# Phosphoproteome time course of mouse embryonic stem cells (E14TG2a) during induction of epiblast-like cells (rows 1–138 of 6111)

Phosphopeptides were enriched from mouse E14TG2a embryonic stem cells at a series of times, from minutes to three days, after the start of induction towards epiblast-like cells. This transition models the move from naive pre-implantation to primed post-implantation pluripotency, which is driven largely by FGF/ERK and activin signalling once naive culture conditions are withdrawn. Phosphosite levels here are not corrected for changes in the amount of the host protein.

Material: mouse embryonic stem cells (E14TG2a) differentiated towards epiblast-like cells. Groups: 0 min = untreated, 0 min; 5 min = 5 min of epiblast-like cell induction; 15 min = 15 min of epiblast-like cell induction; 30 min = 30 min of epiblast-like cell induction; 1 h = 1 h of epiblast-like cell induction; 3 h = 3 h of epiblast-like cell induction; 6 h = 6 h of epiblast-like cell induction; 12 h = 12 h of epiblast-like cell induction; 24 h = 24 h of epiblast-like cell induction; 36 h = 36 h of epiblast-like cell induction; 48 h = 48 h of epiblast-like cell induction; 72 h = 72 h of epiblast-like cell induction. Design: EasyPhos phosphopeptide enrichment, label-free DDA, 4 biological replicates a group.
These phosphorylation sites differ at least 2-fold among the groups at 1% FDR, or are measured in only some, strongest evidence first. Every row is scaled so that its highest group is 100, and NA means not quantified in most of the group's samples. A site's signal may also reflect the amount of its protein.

Gene,Site,Accession,Name,0 min,5 min,15 min,30 min,1 h,3 h,6 h,12 h,24 h,36 h,48 h,72 h
Dnmt3b,T53,O88509,DNA (cytosine-5)-methyltransferase 3B,<1,<1,<1,<1,<1,<1,<1,2,16,64,92,100
Dnmt3b,S39,O88509,DNA (cytosine-5)-methyltransferase 3B,<1,<1,<1,<1,<1,<1,<1,2,15,61,89,100
Smtnl2,S98,Q8CI12,Smoothelin-like protein 2,72,91,85,100,92,48,26,13,10,3,1,<1
Smtnl2,T96,Q8CI12,Smoothelin-like protein 2,71,91,85,100,90,44,25,12,10,3,1,<1
Dnmt3b,S399,O88509,DNA (cytosine-5)-methyltransferase 3B,NA,<1,<1,1,1,1,1,4,22,66,100,97
Dnmt3l,S61,Q9CWR8,DNA (cytosine-5)-methyltransferase 3-like,<1,<1,1,2,1,<1,3,18,53,100,98,29
Sall2,S803,Q9QX96,Sal-like protein 2,2,1,3,3,3,2,3,4,11,32,76,100
Lrp2,S4464,A2ARV4,Low-density lipoprotein receptor-related protein 2,4,3,3,3,2,2,2,9,50,89,100,47
Gja1,S364 and/or S365,P23242,Gap junction alpha-1 protein,1,NA,<1,<1,NA,<1,3,11,27,48,43,100
Dnmt3a,S251,O88508,DNA (cytosine-5)-methyltransferase 3A,<1,1,1,2,2,<1,<1,3,24,65,100,94
Dnmt3b,S116,O88509,DNA (cytosine-5)-methyltransferase 3B,<1,<1,1,1,1,1,3,10,28,65,100,89
Sall2,S799,Q9QX96,Sal-like protein 2,2,2,2,3,3,2,3,4,10,28,76,100
Zmynd8,S658,A2A484,"Zinc finger, MYND-type containing 8",4,3,4,3,4,7,5,4,2,13,62,100
Dnmt3a,S239,O88508,DNA (cytosine-5)-methyltransferase 3A,NA,2,NA,<1,1,NA,2,1,13,45,100,90
Vcl,S290,Q64727,Vinculin,NA,NA,NA,2,2,3,3,5,9,11,33,100
Tfeb,S108,Q9R210,Transcription factor EB,46,59,51,40,85,93,100,75,45,16,7,1
Cgn,S131,P59242,Cingulin,5,3,2,4,3,3,3,6,15,28,71,100
Tfeb,S113,Q9R210,Transcription factor EB,55,62,54,50,90,96,100,73,45,17,7,1
Gja1,S368,P23242,Gap junction alpha-1 protein,2,NA,NA,NA,NA,<1,2,12,20,37,38,100
Dnmt3a,T257,O88508,DNA (cytosine-5)-methyltransferase 3A,NA,2,2,NA,2,<1,1,1,18,49,90,100
Dnmt3b,S168,O88509,DNA (cytosine-5)-methyltransferase 3B,NA,NA,3,3,<1,NA,<1,3,17,77,100,73
Mapk1,T183,P63085,Mitogen-activated protein kinase 1,5,94,64,100,62,11,2,1,<1,2,1,<1
Mapk1,Y185,P63085,Mitogen-activated protein kinase 1,5,93,65,100,63,11,2,1,<1,2,1,<1
Dnajc6,S591,Q80TZ3,Auxilin,5,100,91,92,78,44,25,22,20,9,3,3
Pdzd4,S528,Q9QY39,PDZ domain-containing protein 4,2,2,<1,NA,NA,2,10,76,100,55,57,19
Cgn,S134,P59242,Cingulin,6,4,3,5,4,4,3,7,17,28,67,100
Pom121,S352,Q8K3Z9,Nuclear envelope pore membrane protein POM 121,8,88,86,100,92,57,27,14,5,7,3,13
Znf423,S612,Q80TS5,Zinc finger protein 423,11,5,4,21,11,4,8,74,100,76,81,65
Sall2,S794,Q9QX96,Sal-like protein 2,3,2,3,2,3,NA,3,4,8,25,67,100
Gga2,S414,Q6P5E6,ADP-ribosylation factor-binding protein GGA2,1,85,100,65,46,11,5,3,5,15,7,11
Dnmt3b,S114,O88509,DNA (cytosine-5)-methyltransferase 3B,3,1,2,2,2,2,4,16,40,72,100,89
Gga2,S418,Q6P5E6,ADP-ribosylation factor-binding protein GGA2,1,86,100,65,46,11,5,3,4,15,7,10
Smtnl2,S339,Q8CI12,Smoothelin-like protein 2,74,93,51,100,84,41,42,40,22,11,4,2
Utf1,S171 and/or S172,Q6J1H4,Undifferentiated embryonic cell transcription factor 1,7,6,7,4,8,7,17,31,70,100,68,86
Nanog,S40,Q80Z64-2,Homeobox protein NANOG,89,89,77,92,96,100,72,66,20,4,11,14
Nhsl3,S407,A2A7S8,NHS-like protein 3,72,100,78,84,86,68,68,51,33,27,17,7
Znf423,S622,Q80TS5,Zinc finger protein 423,10,5,4,13,10,4,8,70,100,52,80,60
Igf2r,S2471,Q07113,Cation-independent mannose-6-phosphate receptor,19,95,100,55,34,19,6,2,3,9,8,13
Epb4.1l1,S544,A2AUK5,Band 4.1-like protein 1,25,99,100,73,65,28,19,13,14,6,4,3
Gemin5,S1410,Q8BX17,Gem-associated protein 5,6,18,18,29,37,34,31,27,37,55,81,100
Rhbdf2,S293,Q80WQ6,Inactive rhomboid protein 2,13,91,100,99,76,17,5,2,6,7,2,3
Lrp2,S4577,A2ARV4,Low-density lipoprotein receptor-related protein 2,NA,3,6,5,7,3,3,13,47,100,70,49
Ulk1,S614,O70405,Serine/threonine-protein kinase ULK1,22,100,90,74,65,28,9,4,5,7,3,4
Sub1,S19,P11031,Activated RNA polymerase II transcriptional coactivator p15,4,4,4,2,3,3,3,4,4,3,62,100
Slc7a7,S19,Q9Z1K8,Y+L amino acid transporter 1,4,4,3,4,3,2,NA,29,64,82,100,86
Ott,S388,Q62012,Ott protein,64,62,63,72,76,85,81,100,73,40,28,1
Mavs,S152,Q8VCF0,Mitochondrial antiviral-signaling protein,32,87,92,95,100,40,17,7,9,6,4,6
Gtse1,S257,Q8R080,G2 and S phase-expressed protein 1,10,100,83,46,32,10,4,3,5,9,2,NA
Gm10439,S372,A2AJU2,Predicted gene 10439,58,60,59,71,77,84,79,100,70,39,27,1
Dnmt3l,S64,Q9CWR8,DNA (cytosine-5)-methyltransferase 3-like,<1,<1,<1,NA,<1,<1,2,7,29,28,100,28
Zmynd8,S490,A2A484,"Zinc finger, MYND-type containing 8",6,4,4,4,NA,4,4,2,2,11,39,100
Nup153,S339,E9Q3G8,Nuclear pore complex protein Nup153,9,45,66,80,100,45,23,12,13,14,16,24
Kdm2b,S447,Q6P1G2,Lysine-specific demethylase 2B,NA,3,4,4,2,3,NA,11,24,94,100,92
Dek,S312,Q7TNV0,Protein DEK,3,3,3,2,3,3,3,4,4,3,82,100
Emb,S312,P21995,Embigin,NA,1,NA,NA,NA,NA,NA,2,14,57,89,100
Ulk1,S622,O70405,Serine/threonine-protein kinase ULK1,30,100,90,75,67,31,11,6,6,7,3,4
Mapk3,T203 and/or Y205,Q63844,Mitogen-activated protein kinase 3,9,100,96,74,58,9,1,NA,NA,NA,NA,NA
Baz2b,S1437,A2AUY4,Bromodomain adjacent to zinc finger domain protein 2B,65,100,87,80,59,45,34,33,23,12,7,13
Grb10,S78,Q60760,Growth factor receptor-bound protein 10,5,8,5,10,17,29,42,49,39,100,98,71
Grb7,S86,Q03160,Growth factor receptor-bound protein 7,NA,4,2,3,4,5,8,11,22,73,100,75
Hspb1,S15,P14602,Heat shock protein beta-1,34,100,63,53,22,6,5,7,16,13,14,2
Cgnl1,S203,Q6AW69,Cingulin-like protein 1,14,18,18,23,22,11,7,20,52,100,84,57
Cgnl1,S199,Q6AW69,Cingulin-like protein 1,10,15,15,21,24,12,7,22,56,100,88,52
Rps6,S235,P62754,Small ribosomal subunit protein eS6,<1,13,26,47,100,98,85,73,37,91,39,1
Rab11fip5,S307,Q8R361,Rab11 family-interacting protein 5,82,100,90,100,83,65,52,31,20,8,8,NA
Znf296,S269,E9Q6W4,Zinc finger protein 296,96,83,86,76,62,83,81,100,99,47,26,7
Utf1,S128,Q6J1H4,Undifferentiated embryonic cell transcription factor 1,10,7,9,5,6,6,9,23,73,100,44,61
Zmynd8,S494,A2A484,"Zinc finger, MYND-type containing 8",2,2,2,2,NA,2,2,<1,<1,4,19,100
Irf2bpl,S69,Q8K3X4,Probable E3 ubiquitin-protein ligase IRF2BPL,10,73,86,100,76,27,16,11,8,10,7,7
Grb10,S96,Q60760,Growth factor receptor-bound protein 10,5,13,8,12,17,31,44,50,39,100,92,95
Plekhg3,S1136,Q4VAC9,Pleckstrin homology domain-containing family G member 3,6,99,82,100,97,58,23,14,8,19,9,7
Gja1,S369,P23242,Gap junction alpha-1 protein,2,NA,NA,NA,NA,NA,3,10,23,34,31,100
Golga5,S150,Q9QYE6,Golgin subfamily A member 5,NA,55,94,100,74,23,6,5,7,9,7,6
Plekhg3,S1141,Q4VAC9,Pleckstrin homology domain-containing family G member 3,6,99,78,100,97,58,23,14,8,19,9,7
Golga5,S153,Q9QYE6,Golgin subfamily A member 5,NA,57,92,100,66,24,9,5,8,13,6,8
Mast4,S1368,Q811L6,Microtubule-associated serine/threonine-protein kinase 4,65,100,79,62,47,24,17,7,12,8,4,6
Sos1,S1120,Q62245,Son of sevenless homolog 1,54,100,85,85,63,21,8,8,7,18,16,3
Klf2,T243,Q60843,Krueppel-like factor 2,47,71,100,65,82,18,29,18,14,2,NA,NA
Akap12,S273,Q9WTQ5,A-kinase anchor protein 12,11,75,90,100,92,37,16,8,15,21,9,8
Utf1,S57,Q6J1H4,Undifferentiated embryonic cell transcription factor 1,9,9,9,10,12,11,12,28,86,100,69,91
Chd4,S1524,Q6PDQ2,Chromodomain-helicase-DNA-binding protein 4,4,7,9,12,17,33,32,33,21,19,41,100
Gigyf2,S30,Q6Y7W8,GRB10-interacting GYF protein 2,25,100,96,77,81,28,19,11,14,17,9,7
Lrp2,S4467,A2ARV4,Low-density lipoprotein receptor-related protein 2,3,3,3,NA,2,2,2,NA,46,87,100,41
Tfeb,S121,Q9R210,Transcription factor EB,40,51,55,35,89,85,100,71,30,12,5,2
Tns3,S752,Q5SSZ5,Tensin-3,25,100,86,78,67,36,23,24,49,53,15,3
Rps6ka1,S358,P18653,Ribosomal protein S6 kinase alpha-1,3,83,84,100,76,15,2,2,2,6,3,1
Cmtr1,S30,Q9DBC3,Cap-specific mRNA (nucleoside-2'-O-)-methyltransferase 1,23,58,79,100,44,14,5,3,2,8,14,25
Slc38a1,S56,Q8K2P7,Sodium-coupled neutral amino acid symporter 1,8,15,13,18,10,13,17,19,33,76,100,56
Tfe3,S557,Q64092,Transcription factor E3,7,14,12,29,40,51,48,42,77,100,83,48
Zyx,S336,Q62523,Zyxin,4,9,10,19,19,11,10,9,16,43,53,100
Akap12,S270,Q9WTQ5,A-kinase anchor protein 12,7,66,85,99,100,37,14,7,12,19,7,6
Zc3hav1,S273,D3Z5I1,Zinc finger CCCH-type antiviral protein 1,56,100,66,93,68,52,50,58,22,6,2,NA
Ptpn14,S593,Q62130,Tyrosine-protein phosphatase non-receptor type 14,9,8,7,6,8,9,11,18,26,32,40,100
Gkap1,S25,Q9JMB0,G kinase-anchoring protein 1,100,70,70,64,67,45,24,17,8,NA,NA,3
Pdzd4,S525,Q9QY39,PDZ domain-containing protein 4,NA,3,NA,1,2,2,6,69,100,27,53,20
Dek,S311,Q7TNV0,Protein DEK,4,3,3,2,4,5,4,6,7,6,88,100
Gja1,S372 and/or S373,P23242,Gap junction alpha-1 protein,1,1,1,1,<1,2,3,16,25,49,48,100
Ptpn14,S594,Q62130,Tyrosine-protein phosphatase non-receptor type 14,9,8,7,6,8,8,10,15,26,30,36,100
Nop56,S554,Q9D6Z1,Nucleolar protein 56,8,39,85,100,58,11,6,4,5,8,6,5
Ahnak,S116,E9Q616,AHNAK nucleoprotein,73,67,77,84,55,61,100,73,50,20,13,6
Sos1,S1123,Q62245,Son of sevenless homolog 1,54,100,74,83,69,25,11,11,7,23,13,NA
Smtnl2,S237,Q8CI12,Smoothelin-like protein 2,41,26,23,66,100,75,33,15,17,6,3,4
Mtss1,S320,Q8R1S4,Protein MTSS 1,23,100,67,88,58,22,2,3,3,35,8,4
Map4k1,S405,P70218,Mitogen-activated protein kinase kinase kinase kinase 1,8,71,72,100,64,18,7,6,5,7,8,NA
Slc12a6,S1032,Q924N4,Solute carrier family 12 member 6,20,75,100,97,69,48,35,16,10,6,NA,10
Dock5,T1793,B2RY04,Dedicator of cytokinesis protein 5,13,100,61,58,39,12,9,8,5,6,2,2
Dock5,S1788,B2RY04,Dedicator of cytokinesis protein 5,13,100,61,58,39,12,9,8,5,6,2,2
Arvcf,S914,P98203,Splicing regulator ARVCF,3,62,95,100,92,33,10,9,10,8,6,6
Nhsl3,S402,A2A7S8,NHS-like protein 3,79,100,83,91,97,79,69,48,33,26,16,9
Nhsl3,S959,A2A7S8,NHS-like protein 3,51,92,100,69,68,33,3,7,3,21,12,8
Rps6,S236,P62754,Small ribosomal subunit protein eS6,2,21,36,55,100,96,88,87,61,100,79,24
Rps6,S240,P62754,Small ribosomal subunit protein eS6,2,21,36,56,100,96,88,87,61,100,79,24
Tfe3,S553,Q64092,Transcription factor E3,7,15,12,30,40,48,48,43,77,100,83,48
Cobl,S1128,Q5NBX1,Protein cordon-bleu,59,100,76,65,70,78,65,100,81,45,15,5
Snurf,S32,Q9WU12,SNRPN upstream reading frame protein,NA,5,5,8,8,9,17,37,48,100,43,32
Phf3,S660,B2RQG2,PHD finger protein 3,43,89,100,49,17,4,2,NA,NA,4,NA,2
Ppfibp1,S37 and/or S40,Q8C8U0,Liprin-beta-1,NA,98,100,72,50,25,11,6,8,24,12,14
Pphln1,S147,Q8K2H1,Periphilin-1,18,10,9,7,5,8,11,8,9,39,100,72
Peg10,S30,Q7TN75,Retrotransposon-derived protein PEG10,6,12,13,15,19,27,42,62,90,100,74,46
Esrrb,S202,Q61539,Steroid hormone receptor ERR2,14,96,100,87,24,20,22,10,6,NA,NA,NA
Alpk3,S1628,Q924C5,Alpha-protein kinase 3,100,100,77,88,83,82,73,39,25,13,8,10
Ccno,S8,P0C242,Cyclin-O,NA,NA,NA,3,3,3,3,6,33,100,24,6
Ccno,S11,P0C242,Cyclin-O,NA,NA,NA,3,3,3,3,6,33,100,24,6
Klf4,S251,Q60793,Krueppel-like factor 4,100,79,77,60,58,67,53,35,7,2,NA,14
Abl2,S822,Q4JIM5,Tyrosine-protein kinase ABL2,36,100,75,68,46,26,5,3,13,62,32,29
Ahnak,S5522,E9Q616,AHNAK nucleoprotein,6,6,3,5,10,16,47,100,51,16,7,2
Cep170b,S965,Q80U49,Centrosomal protein of 170 kDa protein B,13,5,NA,NA,15,22,25,24,36,32,47,100
Tjp3,S343,Q9QXY1,Tight junction protein ZO-3,9,NA,8,8,7,5,5,3,NA,3,15,100
Lire1,S29,P11260,LINE-1 retrotransposable element ORF1 protein,43,43,44,72,88,73,83,57,57,100,26,9
Grb7,S75,Q03160,Growth factor receptor-bound protein 7,NA,5,4,3,10,8,8,13,28,67,92,100
Dnmt3b,S169,O88509,DNA (cytosine-5)-methyltransferase 3B,NA,NA,3,3,<1,NA,NA,3,17,81,100,73
Rad23b,T155,P54728,UV excision repair protein RAD23 homolog B,4,66,87,100,93,21,7,6,NA,15,10,9
Slc20a1,S273,Q61609,Sodium-dependent phosphate transporter 1,16,13,13,16,22,35,38,65,100,87,45,25
Anks1a,S461,P59672,Ankyrin repeat and SAM domain-containing protein 1A,NA,73,59,100,77,19,3,NA,NA,11,NA,14
Gigyf2,S26,Q6Y7W8,GRB10-interacting GYF protein 2,26,100,97,79,84,30,21,14,16,19,10,9
Mtdh,S297,Q80WJ7,Protein LYRIC,52,100,74,41,19,5,4,5,7,10,11,12
Ncapd2,S1320,Q8K2Z4,Condensin complex subunit 1,11,66,66,100,60,22,12,9,7,21,14,12
Grb7,S87,Q03160,Growth factor receptor-bound protein 7,NA,NA,NA,3,NA,NA,6,11,28,100,77,24

Phosphorylation of the ERK2 (Mapk1) activation loop at T183 and Y185 rises sharply within 5 minutes, peaks around 30 minutes and returns near baseline by 6 hours, marking an acute burst of MAPK signalling at the start of induction. Many sites that rise late, on Dnmt3a, Dnmt3b, Dnmt3l and Sall2, mirror the accumulation of these proteins, so they likely reflect protein abundance more than changed site occupancy. Tfeb S108 and S113 climb over the first hours to a 6-hour peak and then fall away by 72 hours.